Streptococcus pneumoniae strain 180-15 proteome in serum versus defined medium with glucose or galactose

Streptococcus pneumoniae, the pneumococcus, is a Gram-positive cause of pneumonia and sepsis. Strain 180-15 was grown either in serum, inoculated at a higher density and incubated for two hours, or in chemically defined RPMI medium with 0.5% glucose or 0.5% galactose, harvested in early exponential growth. Pneumococci break down galactose through the Leloir pathway and the tagatose-6-phosphate pathway, and glucose represses many alternative sugar-use genes through catabolite control.

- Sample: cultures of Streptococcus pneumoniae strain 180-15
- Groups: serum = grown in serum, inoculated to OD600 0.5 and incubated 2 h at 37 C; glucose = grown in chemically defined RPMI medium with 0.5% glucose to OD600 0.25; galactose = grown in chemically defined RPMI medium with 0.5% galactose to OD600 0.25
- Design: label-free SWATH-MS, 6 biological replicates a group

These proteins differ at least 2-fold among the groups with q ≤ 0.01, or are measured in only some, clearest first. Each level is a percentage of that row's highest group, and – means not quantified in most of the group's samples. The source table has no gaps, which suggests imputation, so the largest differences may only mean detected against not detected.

- WP_061747949.1 (30S ribosomal protein S10): serum = 100, glucose = 3, galactose = 4
- WP_001843991.1 (phosphoribosylaminoimidazolesuccinocarboxamide synthase): serum = 6, glucose = 100, galactose = 77
- WP_000434650.1 (thioredoxin): serum = 100, glucose = 5, galactose = 4
- WP_000182558.1 (phosphoribosylformylglycinamidine cyclo-ligase): serum = 8, glucose = 100, galactose = 82
- WP_000361178.1 (phosphoribosylformylglycinamidine synthase): serum = 11, glucose = 100, galactose = 79
- WP_000167082.1 (bifunctional phosphoribosylaminoimidazolecarboxamide formyltransferase/IMP cyclohydrolase): serum = 11, glucose = 100, galactose = 95
- WP_000331493.1 (50S ribosomal protein L17): serum = 100, glucose = 8, galactose = 6
- WP_000395918.1 (type 1 glycerol-3-phosphate oxidase): serum = 100, glucose = 13, galactose = 10
- WP_000748889.1 (peptide ABC transporter substrate-binding protein): serum = 12, glucose = 98, galactose = 100
- WP_000805600.1 (5-(carboxyamino)imidazole ribonucleotide mutase): serum = 10, glucose = 100, galactose = 71
- WP_000687073.1 (glucose-1-phosphate adenylyltransferase subunit GlgD): serum = 100, glucose = 12, galactose = 12
- WP_000770408.1 (xanthine phosphoribosyltransferase): serum = 12, glucose = 99, galactose = 100
- WP_001843998.1 (carbonic anhydrase): serum = 14, glucose = 100, galactose = 98
- WP_000697294.1 (glycogen synthase GlgA): serum = 100, glucose = 10, galactose = 11
- WP_014632427.1 (LPXTG-anchored neuraminidase NanA): serum = 100, glucose = 13, galactose = 11
- WP_000672121.1 (carbohydrate ABC transporter substrate-binding protein): serum = 100, glucose = 14, galactose = 11
- WP_000610745.1 (adenylosuccinate lyase): serum = 12, glucose = 100, galactose = 88
- WP_000679922.1 (YSIRK-type signal peptide-containing protein): serum = 100, glucose = 16, galactose = 14
- WP_000203654.1 (transcription antitermination factor NusB): serum = 9, glucose = 87, galactose = 100
- WP_000429299.1 (ribose-5-phosphate isomerase RpiA): serum = 100, glucose = 11, galactose = 5
- WP_000222980.1 (ROK family protein): serum = 100, glucose = 7, galactose = 12
- WP_000046995.1 (galactokinase): serum = 23, glucose = 15, galactose = 100
- WP_000649168.1 (alcohol dehydrogenase AdhP): serum = 100, glucose = 18, galactose = 23
- WP_000029272.1 (galactose-6-phosphate isomerase subunit LacA): serum = 25, glucose = 14, galactose = 100
- WP_001229114.1 (tagatose-bisphosphate aldolase): serum = 45, glucose = 21, galactose = 100
- WP_000076776.1 (glycerol kinase): serum = 100, glucose = 21, galactose = 13
- WP_000285727.1 (transcription antiterminator): serum = 100, glucose = 9, galactose = 8
- WP_000767245.1 (helicase-exonuclease AddAB subunit AddA): serum = 4, glucose = 100, galactose = 72
- WP_000013420.1 (carbamate kinase): serum = 100, glucose = 15, galactose = 20
- SP_0092 (Carbohydrate ABC transporter substrate-binding protein): serum = 100, glucose = 20, galactose = 17
- lacC (Tagatose-6-phosphate kinase): serum = 41, glucose = 20, galactose = 100
- WP_000218054.1 (ketol-acid reductoisomerase): serum = 24, glucose = 100, galactose = 94
- WP_000844514.1 (bifunctional biotin--[acetyl-CoA-carboxylase] synthetase/biotin operon repressor): serum = 100, glucose = 12, galactose = 16
- WP_001151373.1 (shikimate kinase): serum = 11, glucose = 25, galactose = 100
- WP_000094616.1 (arginine deiminase): serum = 100, glucose = 23, galactose = 16
- WP_000199380.1 (NADP-dependent glyceraldehyde-3-phosphate dehydrogenase): serum = 25, glucose = 100, galactose = 25
- WP_001232780.1 (LPXTG-anchored pullulanase SpuA): serum = 100, glucose = 22, galactose = 14
- WP_000120709.1 (L-lactate oxidase): serum = 100, glucose = 19, galactose = 26
- WP_001006525.1 (DNA starvation/stationary phase protection protein): serum = 20, glucose = 94, galactose = 100
- WP_000196416.1 (Fe-S cluster assembly protein SufD): serum = 100, glucose = 29, galactose = 26
- WP_000515233.1 (DUF4982 domain-containing protein): serum = 100, glucose = 20, galactose = 49
- WP_000039617.1 (NAD(P)H-dependent oxidoreductase): serum = 100, glucose = 31, galactose = 25
- WP_000138517.1 (pyridoxal 5'-phosphate synthase lyase subunit PdxS): serum = 24, glucose = 100, galactose = 76
- WP_000033102.1 (phosphopentomutase): serum = 100, glucose = 17, galactose = 22
- malX (Maltooligosaccharide ABC transporter solute-binding lipoprotein): serum = 100, glucose = 22, galactose = 20
- WP_000185363.1 (ornithine carbamoyltransferase): serum = 100, glucose = 18, galactose = 16
- WP_000073423.1 (IMP dehydrogenase): serum = 30, glucose = 100, galactose = 95
- WP_000204733.1 (L-lactate dehydrogenase): serum = 21, glucose = 100, galactose = 76
- WP_127821346.1 (enoyl-[acyl-carrier-protein] reductase FabK): serum = 100, glucose = 30, galactose = 31
- WP_000773673.1 (deoxyribose-phosphate aldolase): serum = 15, glucose = 100, galactose = 96
- WP_099975369.1 (PTS sugar transporter subunit IIA): serum = 100, glucose = 14, galactose = 54
- fhs (Formate--tetrahydrofolate ligase): serum = 21, glucose = 96, galactose = 100
- psaA (Manganese ABC transporter substrate-binding lipoprotein PsaA): serum = 24, glucose = 66, galactose = 100
- WP_000587444.1 (bifunctional riboflavin kinase/FAD synthetase): serum = 100, glucose = 31, galactose = 22
- WP_000099028.1 (5-(carboxyamino)imidazole ribonucleotide synthase): serum = 21, glucose = 97, galactose = 100
- WP_001156820.1 (alpha-glucosidase): serum = 100, glucose = 30, galactose = 24
- WP_000354924.1 (PFL family protein): serum = 32, glucose = 99, galactose = 100
- WP_000818137.1 (50S ribosomal protein L22): serum = 100, glucose = 18, galactose = 16
- WP_000169249.1 (6-phospho-beta-galactosidase): serum = 100, glucose = 22, galactose = 37
- lacB (Galactose-6-phosphate isomerase subunit LacB): serum = 50, glucose = 12, galactose = 100
- WP_000661000.1 (aminotransferase class I/II-fold pyridoxal phosphate-dependent enzyme): serum = 20, glucose = 65, galactose = 100
- glyA (Serine hydroxymethyltransferase): serum = 29, glucose = 96, galactose = 100
- WP_000268677.1 (CBS domain-containing protein): serum = 100, glucose = 21, galactose = 21
- WP_000022813.1 (phosphopyruvate hydratase): serum = 25, glucose = 100, galactose = 74
- WP_000772209.1 (phosphoribosylamine--glycine ligase): serum = 22, glucose = 100, galactose = 98
- rnmV (Ribonuclease M5): serum = 100, glucose = 13, galactose = 16
- WP_000691719.1 (enolase): serum = 100, glucose = 20, galactose = 31
- WP_000670162.1 (nitroreductase family protein): serum = 100, glucose = 20, galactose = 21
- WP_000488675.1 (acetyl-CoA carboxylase biotin carboxylase subunit): serum = 100, glucose = 35, galactose = 24
- WP_073177482.1 (tRNA dihydrouridine synthase DusB): serum = 100, glucose = 19, galactose = 19
- WP_000076479.1 (CoA-binding protein): serum = 100, glucose = 20, galactose = 25
- WP_000590563.1 (PTS sugar transporter subunit IIB): serum = 100, glucose = 10, galactose = 23
- WP_000599107.1 (ribosome-associated translation inhibitor RaiA): serum = 100, glucose = 32, galactose = 28
- WP_000075973.1 (30S ribosomal protein S9): serum = 100, glucose = 28, galactose = 26
- WP_001291365.1 (methionine--tRNA ligase): serum = 100, glucose = 32, galactose = 35
- WP_000121619.1 (4-hydroxy-tetrahydrodipicolinate synthase): serum = 23, glucose = 95, galactose = 100
- WP_000220633.1 (amidophosphoribosyltransferase): serum = 28, glucose = 100, galactose = 85
- WP_000440801.1 (30S ribosomal protein S17): serum = 28, glucose = 79, galactose = 100
- WP_000158722.1 (cysteine hydrolase): serum = 23, glucose = 98, galactose = 100
- WP_001042809.1 (pyruvate kinase): serum = 32, glucose = 100, galactose = 63
- WP_001050436.1 (adenylate kinase): serum = 100, glucose = 32, galactose = 35
- WP_000003929.1 (methionine adenosyltransferase): serum = 100, glucose = 33, galactose = 29
- WP_000752696.1 (dihydrolipoamide acetyltransferase): serum = 100, glucose = 33, galactose = 35
- WP_000759902.1 (ABC transporter permease): serum = 34, glucose = 97, galactose = 100
- WP_001181047.1 (alpha-amylase): serum = 8, glucose = 100, galactose = 19
- WP_000709226.1 (ferrochelatase): serum = 100, glucose = 28, galactose = 36
- WP_000794748.1 (bifunctional hydroxymethylpyrimidine kinase/phosphomethylpyrimidine kinase): serum = 27, glucose = 100, galactose = 80
- WP_000742234.1 (peptide ABC transporter substrate-binding protein): serum = 38, glucose = 98, galactose = 100
- WP_000259249.1 (glutaredoxin-like protein NrdH): serum = 22, glucose = 75, galactose = 100
- WP_000040911.1 (aminopeptidase P family protein): serum = 100, glucose = 27, galactose = 18
- WP_000451584.1 (phosphate acetyltransferase): serum = 100, glucose = 34, galactose = 37
- WP_000692438.1 (homoserine kinase): serum = 22, glucose = 94, galactose = 100
- WP_001844786.1 (bifunctional methylenetetrahydrofolate dehydrogenase/methenyltetrahydrofolate cyclohydrolase): serum = 100, glucose = 24, galactose = 20
- WP_000110904.1 (Fe-S cluster assembly ATPase SufC): serum = 100, glucose = 48, galactose = 37
- WP_000775047.1 (guanylate kinase): serum = 32, glucose = 97, galactose = 100
- WP_000137358.1 (dihydroxy-acid dehydratase): serum = 34, glucose = 97, galactose = 100
- WP_000350505.1 (N-acetylmuramoyl-L-alanine amidase family protein): serum = 100, glucose = 25, galactose = 27
- WP_000159555.1 (ABC transporter ATP-binding protein): serum = 31, glucose = 89, galactose = 100
- WP_000974692.1 (D-alanine--D-alanine ligase): serum = 100, glucose = 22, galactose = 36
- upp (Uracil phosphoribosyltransferase): serum = 100, glucose = 40, galactose = 37
- WP_000241719.1 (Gfo/Idh/MocA family oxidoreductase): serum = 100, glucose = 22, galactose = 20
- WP_001135651.1 (N-acetylmannosamine-6-phosphate 2-epimerase): serum = 100, glucose = 29, galactose = 43
- WP_000833744.1 (Zn-dependent alcohol dehydrogenase): serum = 32, glucose = 100, galactose = 99
- WP_000895048.1 (DUF948 domain-containing protein): serum = 100, glucose = 22, galactose = 22
- WP_000787276.1 (glucose-1-phosphate adenylyltransferase): serum = 100, glucose = 31, galactose = 26
- WP_000054201.1 (ABC transporter ATP-binding protein): serum = 100, glucose = 31, galactose = 27
- WP_000156967.1 (PTS system mannose/fructose/N-acetylgalactosamine-transporter subunit IIB): serum = 100, glucose = 20, galactose = 30
- WP_000088774.1 (saccharopine dehydrogenase family protein): serum = 28, glucose = 58, galactose = 100
- WP_001156527.1 (UDP-glucose 4-epimerase GalE): serum = 33, glucose = 73, galactose = 100
- WP_000185282.1 (PTS mannose/fructose/sorbose transporter family subunit IID): serum = 100, glucose = 24, galactose = 39
- WP_000759184.1 (amino acid ABC transporter substrate-binding protein): serum = 34, glucose = 100, galactose = 82
- WP_000287927.1 (glycosyltransferase): serum = 34, glucose = 100, galactose = 88
- WP_000701464.1 (PTS fructose transporter subunit IIC): serum = 100, glucose = 20, galactose = 18
- WP_000542477.1 (aspartate-semialdehyde dehydrogenase): serum = 33, glucose = 83, galactose = 100
- WP_000738763.1 (sugar ABC transporter substrate-binding protein): serum = 100, glucose = 21, galactose = 33
- WP_000444037.1 (inositol monophosphatase family protein): serum = 22, glucose = 82, galactose = 100
- WP_000744554.1 (ATP-dependent metallopeptidase FtsH/Yme1/Tma family protein): serum = 100, glucose = 47, galactose = 42
- WP_001122711.1 (homoserine O-succinyltransferase): serum = 16, glucose = 84, galactose = 100
- WP_000835715.1 (energy-coupling factor transporter ATPase): serum = 10, glucose = 100, galactose = 29
- WP_000981526.1 (YbaB/EbfC family nucleoid-associated protein): serum = 100, glucose = 29, galactose = 31
- WP_001029580.1 (thioredoxin): serum = 100, glucose = 41, galactose = 33
- WP_000216376.1 (homoserine dehydrogenase): serum = 45, glucose = 94, galactose = 100
- spxB (Pyruvate oxidase): serum = 100, glucose = 29, galactose = 36
- WP_000177003.1 (UDP-glucose--hexose-1-phosphate uridylyltransferase): serum = 23, glucose = 17, galactose = 100
- WP_000245505.1 (30S ribosomal protein S8): serum = 100, glucose = 39, galactose = 33
- WP_127821351.1 (sn-glycerol-3-phosphate ABC transporter ATP-binding protein UgpC): serum = 100, glucose = 41, galactose = 46
- WP_000221749.1 (bifunctional hydroxymethylpyrimidine kinase/phosphomethylpyrimidine kinase): serum = 100, glucose = 25, galactose = 29
- fabH (Beta-ketoacyl-[acyl-carrier-protein] synthase III): serum = 41, glucose = 100, galactose = 84
- WP_000974746.1 (superoxide dismutase): serum = 100, glucose = 33, galactose = 41
- WP_000013542.1 (50S ribosomal protein L5): serum = 100, glucose = 37, galactose = 35
- WP_000085679.1 (methionine ABC transporter ATP-binding protein): serum = 33, glucose = 92, galactose = 100
- WP_000869674.1 (aspartate kinase): serum = 42, glucose = 100, galactose = 92
- ply (Pneumolysin): serum = 40, glucose = 100, galactose = 89
- WP_000891767.1 (amino acid ABC transporter ATP-binding protein): serum = 13, glucose = 100, galactose = 47
- WP_000619143.1 (metal ABC transporter ATP-binding protein): serum = 33, glucose = 86, galactose = 100
- WP_000196580.1 (beta-galactosidase): serum = 100, glucose = 35, galactose = 47
- WP_001037342.1 (PTS lactose transporter subunit IIBC): serum = 100, glucose = 32, galactose = 43
- WP_000260666.1 (type I glyceraldehyde-3-phosphate dehydrogenase): serum = 39, glucose = 100, galactose = 85
- WP_000934017.1 (hypothetical protein): serum = 28, glucose = 100, galactose = 88
- WP_000616999.1 (PTS mannose/fructose/sorbose/N-acetylgalactosamine transporter subunit IIC): serum = 100, glucose = 26, galactose = 41
- WP_000710764.1 (type B 50S ribosomal protein L31): serum = 100, glucose = 35, galactose = 25
- WP_001843973.1 (50S ribosomal protein L30): serum = 42, glucose = 99, galactose = 100
- WP_000952982.1 (threonine dehydratase): serum = 26, glucose = 100, galactose = 92
- WP_001085675.1 (50S ribosomal protein L1): serum = 41, glucose = 90, galactose = 100
- WP_001196960.1 (50S ribosomal protein L7/L12): serum = 100, glucose = 26, galactose = 32
- WP_000405240.1 (N-acetylmuramoyl-L-alanine amidase family protein): serum = 100, glucose = 53, galactose = 34
- WP_000244134.1 (oligoendopeptidase F): serum = 100, glucose = 37, galactose = 42
- WP_000699369.1 (pyroglutamyl-peptidase I): serum = 35, glucose = 95, galactose = 100
- WP_000219939.1 (DegV family protein): serum = 39, glucose = 100, galactose = 71
- WP_000039210.1 (translation initiation factor IF-2): serum = 100, glucose = 44, galactose = 38
- WP_000996639.1 (F0F1 ATP synthase subunit alpha): serum = 100, glucose = 44, galactose = 39
- WP_000140849.1 (NADPH-dependent oxidoreductase): serum = 36, glucose = 100, galactose = 100
- WP_001284639.1 (HU family DNA-binding protein): serum = 37, glucose = 78, galactose = 100
- licC (Choline-phosphate cytidylyltransferase): serum = 37, glucose = 100, galactose = 87
- WP_000754546.1 (ABC transporter substrate-binding protein): serum = 100, glucose = 26, galactose = 38
- WP_079115387.1 (YSIRK-type signal peptide-containing protein): serum = 100, glucose = 31, galactose = 33
- WP_000103700.1 (peptide ABC transporter permease): serum = 27, glucose = 99, galactose = 100
- WP_000263201.1 (glutamine amidotransferase): serum = 100, glucose = 25, galactose = 31
- amiF (Oligopeptide transport ATP-binding protein AmiF): serum = 46, glucose = 87, galactose = 100
- WP_000639580.1 (DUF1447 family protein): serum = 25, glucose = 100, galactose = 78
- WP_001018251.1 (30S ribosomal protein S15): serum = 100, glucose = 31, galactose = 38
- WP_000924466.1 (dihydroorotase): serum = 25, glucose = 93, galactose = 100
- WP_000523249.1 (class 1b ribonucleoside-diphosphate reductase subunit alpha): serum = 49, glucose = 94, galactose = 100
- WP_000892185.1 (hypoxanthine phosphoribosyltransferase): serum = 37, glucose = 94, galactose = 100
- WP_000642709.1 (competence/damage-inducible protein A): serum = 27, glucose = 100, galactose = 97
- WP_000797065.1 (Fe-S cluster assembly protein SufB): serum = 100, glucose = 50, galactose = 46
- WP_000370238.1 (1,4-alpha-glucan branching protein GlgB): serum = 100, glucose = 24, galactose = 39
- WP_001002359.1 (hypothetical protein): serum = 100, glucose = 22, galactose = 29
- WP_050134921.1 (TRZ/ATZ family protein): serum = 33, glucose = 100, galactose = 82
- WP_000865733.1 (tRNA (adenosine(37)-N6)-threonylcarbamoyltransferase complex dimerization subunit type 1 TsaB): serum = 100, glucose = 32, galactose = 26
- WP_000348123.1 (aquaporin family protein): serum = 37, glucose = 93, galactose = 100
- WP_000136861.1 (PTS mannose/fructose/sorbose transporter family subunit IID): serum = 36, glucose = 59, galactose = 100
- WP_001085463.1 (recombinase RecA): serum = 100, glucose = 48, galactose = 41
- WP_000727935.1 (foldase PrsA): serum = 100, glucose = 52, galactose = 47
- WP_000260636.1 (formate C-acetyltransferase): serum = 92, glucose = 42, galactose = 100
- WP_001117401.1 (4-oxalocrotonate tautomerase): serum = 32, glucose = 100, galactose = 69
- WP_000763967.1 (bifunctional acetaldehyde-CoA/alcohol dehydrogenase): serum = 100, glucose = 44, galactose = 66
- WP_000686972.1 (Sapep family Mn(2+)-dependent dipeptidase): serum = 100, glucose = 36, galactose = 33
- WP_001030357.1 (phage major capsid protein): serum = 100, glucose = 34, galactose = 35
- WP_000571415.1 (ABC transporter ATP-binding protein): serum = 34, glucose = 100, galactose = 100
- WP_000411764.1 (acetolactate synthase large subunit): serum = 40, glucose = 100, galactose = 96
- WP_000588707.1 (transketolase): serum = 100, glucose = 24, galactose = 21
- WP_000731907.1 (peptidylprolyl isomerase): serum = 100, glucose = 37, galactose = 20
- pyrDA (Probable dihydroorotate dehydrogenase A (fumarate)): serum = 37, glucose = 100, galactose = 84
- WP_000632719.1 (tRNA uridine-5-carboxymethylaminomethyl(34) synthesis GTPase MnmE): serum = 100, glucose = 42, galactose = 36
- WP_001273601.1 (30S ribosome-binding factor RbfA): serum = 100, glucose = 28, galactose = 45
- WP_000222056.1 (peptidase T): serum = 48, glucose = 100, galactose = 93
- WP_001140364.1 (DUF4299 family protein): serum = 100, glucose = 38, galactose = 55
- WP_000726140.1 (ABC transporter substrate-binding protein): serum = 44, glucose = 98, galactose = 100
- WP_001209594.1 (glutathione-disulfide reductase): serum = 100, glucose = 49, galactose = 41
- WP_001013255.1 (tRNA pseudouridine(55) synthase TruB): serum = 42, glucose = 100, galactose = 96
- prfC (Peptide chain release factor 3): serum = 100, glucose = 41, galactose = 54
- WP_000163932.1 (aminoacyl-tRNA hydrolase): serum = 100, glucose = 30, galactose = 33
- WP_000673687.1 (NAD(P)H-dependent oxidoreductase): serum = 41, glucose = 52, galactose = 100
- WP_127821345.1 (YSIRK-type signal peptide-containing protein): serum = 100, glucose = 30, galactose = 45
- WP_000143445.1 (purine-nucleoside phosphorylase): serum = 33, glucose = 76, galactose = 100
- WP_001122899.1 (type I glutamate--ammonia ligase): serum = 47, glucose = 100, galactose = 94
- WP_001809189.1 (seryl-tRNA synthetase): serum = 100, glucose = 33, galactose = 74
- WP_000750037.1 (LPXTG cell wall anchor domain-containing protein): serum = 36, glucose = 66, galactose = 100
- WP_000400059.1 (enoyl-CoA hydratase): serum = 41, glucose = 100, galactose = 69
- WP_000109957.1 (CsbD family protein): serum = 100, glucose = 35, galactose = 45
- WP_000239146.1 (histone-lysine N-methyltransferase): serum = 100, glucose = 31, galactose = 52
- WP_000884256.1 (serine--tRNA ligase): serum = 45, glucose = 82, galactose = 100
- WP_074186907.1 (endo-beta-N-acetylglucosaminidase): serum = 29, glucose = 96, galactose = 100
- WP_001030031.1 (rhodanese-related sulfurtransferase): serum = 31, glucose = 70, galactose = 100
- WP_000241191.1 (ROK family protein): serum = 100, glucose = 29, galactose = 32
- WP_000263069.1 (glycoside hydrolase family 125 protein): serum = 100, glucose = 29, galactose = 39
- WP_000404940.1 (ribonuclease Y): serum = 44, glucose = 98, galactose = 100
- WP_000726258.1 (transporter substrate-binding domain-containing protein): serum = 100, glucose = 52, galactose = 47
- WP_000268466.1 (30S ribosomal protein S2): serum = 100, glucose = 50, galactose = 49
- WP_000895292.1 (ABC transporter ATP-binding protein): serum = 100, glucose = 46, galactose = 38
- WP_000747287.1 (4-alpha-glucanotransferase): serum = 100, glucose = 71, galactose = 39
- WP_001836192.1 (tetratricopeptide repeat protein): serum = 100, glucose = 31, galactose = 50
- WP_000354336.1 (ribonuclease Z): serum = 100, glucose = 43, galactose = 39
- WP_000669745.1 (extracellular solute-binding protein): serum = 100, glucose = 30, galactose = 27
- WP_000085022.1 (ribulose-phosphate 3-epimerase): serum = 100, glucose = 44, galactose = 42
- WP_001232538.1 (serine hydroxymethyltransferase): serum = 100, glucose = 34, galactose = 50
- WP_001212037.1 (Xaa-Pro dipeptidyl-peptidase): serum = 50, glucose = 100, galactose = 91
- WP_000191279.1 (hypothetical protein): serum = 100, glucose = 36, galactose = 36
- WP_000008788.1 (heavy metal translocating P-type ATPase): serum = 39, glucose = 92, galactose = 100
- WP_000814075.1 (proline--tRNA ligase): serum = 100, glucose = 46, galactose = 52
- WP_001102214.1 (proteinase): serum = 44, glucose = 89, galactose = 100
- WP_000219827.1 (LemA family protein): serum = 38, glucose = 100, galactose = 79
- WP_000376736.1 (transcription termination/antitermination protein NusG): serum = 100, glucose = 47, galactose = 37
- WP_000864220.1 (50S ribosomal protein L9): serum = 49, glucose = 100, galactose = 93
- WP_000521423.1 (phosphoglucosamine mutase): serum = 100, glucose = 51, galactose = 47
- WP_000083731.1 (methylenetetrahydrofolate--tRNA-(uracil(54)-C(5))-methyltransferase (FADH(2)-oxidizing) TrmFO): serum = 100, glucose = 48, galactose = 49
- WP_000157157.1 (lactoylglutathione lyase): serum = 46, glucose = 95, galactose = 100
- WP_000950158.1 (glycogen/starch/alpha-glucan family phosphorylase): serum = 100, glucose = 81, galactose = 49
- WP_000903553.1 (SIS domain-containing protein): serum = 100, glucose = 48, galactose = 65
- WP_000701992.1 (dUTP diphosphatase): serum = 100, glucose = 37, galactose = 32
- WP_000360333.1 (MurR/RpiR family transcriptional regulator): serum = 100, glucose = 49, galactose = 37
- WP_000109223.1 (phosphate ABC transporter ATP-binding protein): serum = 40, glucose = 100, galactose = 70
- WP_000814650.1 (D-alanine--D-alanine ligase): serum = 46, glucose = 90, galactose = 100
- WP_001278301.1 (HIT family protein): serum = 46, glucose = 100, galactose = 89
- WP_000243947.1 (aminopeptidase): serum = 100, glucose = 45, galactose = 38
- WP_000859864.1 (multidrug efflux ABC transporter subunit PatB): serum = 47, glucose = 96, galactose = 100
- WP_074017609.1 (dihydropteroate synthase): serum = 40, glucose = 75, galactose = 100
- WP_000033362.1 (dTMP kinase): serum = 36, glucose = 96, galactose = 100
- WP_000133335.1 (serine/threonine protein phosphatase): serum = 100, glucose = 46, galactose = 47
- WP_000238266.1 (GntR family transcriptional regulator): serum = 100, glucose = 62, galactose = 43
- WP_000177159.1 (threonine synthase): serum = 46, glucose = 100, galactose = 100
- WP_001049323.1 (adenine phosphoribosyltransferase): serum = 100, glucose = 48, galactose = 51
- WP_000331297.1 (tryptophan synthase subunit beta): serum = 43, glucose = 77, galactose = 100
- WP_000105360.1 (thiamine pyrophosphate-dependent dehydrogenase E1 component subunit alpha): serum = 100, glucose = 47, galactose = 54
- WP_001281507.1 (N-acetylneuraminate lyase): serum = 100, glucose = 44, galactose = 48
- WP_000855734.1 (23S rRNA (guanosine(2251)-2'-O)-methyltransferase RlmB): serum = 41, glucose = 100, galactose = 93
- WP_001103449.1 (amino acid ABC transporter permease): serum = 45, glucose = 79, galactose = 100
- WP_000658183.1 (phosphate starvation-inducible protein PhoH): serum = 44, glucose = 100, galactose = 86
- WP_000351847.1 (nucleoside-diphosphate kinase): serum = 100, glucose = 42, galactose = 46
- WP_000773233.1 (DUF177 domain-containing protein): serum = 46, glucose = 89, galactose = 100
- WP_000837356.1 (transporter substrate-binding domain-containing protein): serum = 50, glucose = 92, galactose = 100
- WP_000364990.1 (YneF family protein): serum = 43, glucose = 88, galactose = 100
- WP_001253803.1 (acetolactate synthase small subunit): serum = 42, glucose = 75, galactose = 100
- WP_001231235.1 (glycosyl hydrolase 25 family protein): serum = 100, glucose = 49, galactose = 50
- WP_000171215.1 (alpha,alpha-phosphotrehalase): serum = 100, glucose = 58, galactose = 46
- WP_000046030.1 (nucleotide exchange factor GrpE): serum = 47, glucose = 87, galactose = 100
- WP_000809625.1 (PTS sugar transporter subunit IIB): serum = 100, glucose = 49, galactose = 46
- WP_000386347.1 (MarR family transcriptional regulator): serum = 100, glucose = 65, galactose = 45
- WP_000569211.1 (ABC transporter ATP-binding protein): serum = 46, glucose = 76, galactose = 100
- WP_000850562.1 (DEAD/DEAH box helicase): serum = 100, glucose = 48, galactose = 50
- WP_000507059.1 (IreB family regulatory phosphoprotein): serum = 100, glucose = 50, galactose = 52
- WP_000850024.1 (bifunctional pyr operon transcriptional regulator/uracil phosphoribosyltransferase PyrR): serum = 49, glucose = 100, galactose = 94

Galactokinase and the tagatose-6-phosphate pathway enzymes (LacA, tagatose-6-phosphate kinase, tagatose-bisphosphate aldolase) peak in galactose medium. Serum cultures are highest in neuraminidase NanA, glycerol kinase, glycerol-3-phosphate oxidase and glycogen synthesis enzymes, while de novo purine synthesis enzymes are low in serum and high in both RPMI media. Serum and RPMI cultures also differ in inoculum density and growth stage, not only in nutrients.